Title: Proteins of pooled type 1 and type 2 fibres from human vastus lateralis before and after sprint interval training with vitamin C and E

Young men performed three weeks of sprint interval training, repeated all-out short efforts, while taking high doses of the antioxidant vitamins C and E. Thigh-muscle biopsies from before and after the training period were dissected into single fibres, typed by western blot as slow-twitch type 1 or fast-twitch type 2, and pooled by type. The antioxidants were given to test whether the reactive oxygen species produced during exercise are needed for muscle adaptation.

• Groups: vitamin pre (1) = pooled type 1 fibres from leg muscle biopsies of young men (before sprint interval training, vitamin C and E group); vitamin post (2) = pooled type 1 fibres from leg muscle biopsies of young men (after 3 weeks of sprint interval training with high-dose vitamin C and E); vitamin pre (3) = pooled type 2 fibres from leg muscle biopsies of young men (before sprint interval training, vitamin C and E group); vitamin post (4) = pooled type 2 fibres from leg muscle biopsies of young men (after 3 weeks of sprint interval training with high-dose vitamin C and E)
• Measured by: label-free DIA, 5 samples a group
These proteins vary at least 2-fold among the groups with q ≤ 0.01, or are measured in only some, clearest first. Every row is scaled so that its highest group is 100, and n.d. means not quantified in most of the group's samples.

gene	protein id	vitamin pre (1)	vitamin post (2)	vitamin pre (3)	vitamin post (4)
MYH4	Q9Y623	2	2	100	90
TNNI2	P48788	3	5	100	93
TNNT1	P13805	100	90	4	2
MYH2	Q9UKX2	2	3	100	68
TNNT3	P45378	3	4	99	100
TNNC2	P02585	2	3	100	74
MYBPC2	Q14324	4	5	100	82
MYH1	P12882	3	3	100	93
TNNC1	P63316	100	91	3	2
TNNI1	P19237	100	88	3	1
MYL5	Q02045	100	84	6	4
MYL3	P08590	100	76	5	3
MYL11	Q96A32	6	5	100	77
MYL2	P10916	100	81	6	5
MYH7	P12883	100	94	7	4
ATP2A2	P16615	100	81	8	5
TPM3	P06753	100	81	6	5
MYH6	P13533	100	70	5	5
MYL6B	P14649	100	50	5	3
DPT	Q07507	100	58	14	8
ACTN3	Q08043	6	10	100	55
LDHB	P07195	100	89	22	15
CASQ2	O14958	100	72	24	20
PDLIM1	O00151	100	76	20	20
PDLIM7	Q9NR12	25	28	100	85
LDHA	P00338	31	38	95	100
PGM5	Q15124	100	75	35	31
PHKA1	P46020	38	43	100	100
MYL1	P05976	29	31	100	83
DPYSL3	Q14195	100	89	40	35
HSPB6	O14558	100	88	32	30
ATP2A1	O14983	33	32	100	81
MYH3	P11055	19	29	83	100
CYB5R1	Q9UHQ9	100	86	40	37
IDI2	Q9BXS1	100	90	42	38
S100A13	Q99584	22	36	46	100
CES2	O00748	88	100	32	37
DNM2	P50570	92	100	22	24
PHKB	Q93100	44	47	100	94
PHKG1	Q16816	46	49	100	100
FTL	P02792	33	99	38	100
ATP1B4	Q9UN42	93	100	27	32
AKR1C3	P42330	97	100	36	38
AK1	P00568	35	37	96	100
GPD2	P43304	49	43	100	93
MYH13	Q9UKX3	37	35	100	84
MCU	Q8NE86	100	81	46	45
PGK1	P00558	42	46	94	100
PFN2	P35080	100	86	68	45
HADHB	P55084	100	87	59	46
UNC45B	Q8IWX7	42	53	76	100
ENO3	P13929	47	49	100	93
AKR1C2	P52895	82	100	42	50
SYPL1	Q16563	100	94	61	45
CACNG1	Q06432	52	44	100	66
SUGT1	Q9Y2Z0	60	46	100	98
AKT2	P31751	43	62	70	100
ECI2	O75521	100	81	55	48
PYGL	P06737	48	61	100	94
SMTNL1	A8MU46	100	72	91	49
ACAA2	P42765	100	85	64	49
CACNA1S	Q13698	61	50	100	87
ECH1	Q13011	100	87	54	48
DEPTOR	Q8TB45	50	49	100	96
HADHA	P40939	100	86	63	50
ACAT1	E9PKF3	99	100	63	34
MYOM3	Q5VTT5	100	87	52	43
NAMPT	P43490	50	64	80	100
NT5C1A	Q9BXI3	58	45	100	76
LMOD2	Q6P5Q4	100	97	46	59
JPH1	Q9HDC5	47	49	100	73
B2M	P61769	97	100	50	70
BPGM	P07738	31	49	77	100
FABP3	P05413	100	85	53	48
MMAB	Q96EY8	92	100	73	45
CMBL	Q96DG6	59	50	100	97
ATP5ME	P56385	100	81	56	42
COX7A2	P14406	100	73	36	49
ENO2	P09104	40	67	80	100
BDH1	Q02338	100	76	46	54
RCSD1	Q6JBY9	47	51	100	65
MYOT	Q9UBF9	100	81	65	48
NARS1	O43776	68	46	97	100
DUSP23	Q9BVJ7	46	54	70	100
NTPCR	Q9BSD7	45	68	80	100
SH3GLB2	Q9NR46	50	65	72	100

Fibre type dominates the profile. Slow contractile isoforms (MYH7, TNNT1, TNNI1, TNNC1, MYL2, MYL3) and LDHB and CASQ2 peak in type 1 pools, while fast isoforms (MYH2, MYH1, TNNI2, TNNT3, MYBPC2, ACTN3) and glycolytic proteins (LDHA, PGK1, phosphorylase kinase subunits PHKA1 and PHKB) peak in type 2 pools. MYH6 and MYH4 signals probably reflect peptides shared with the isoforms that predominate in human limb muscle, MYH7 and MYH1/MYH2 respectively.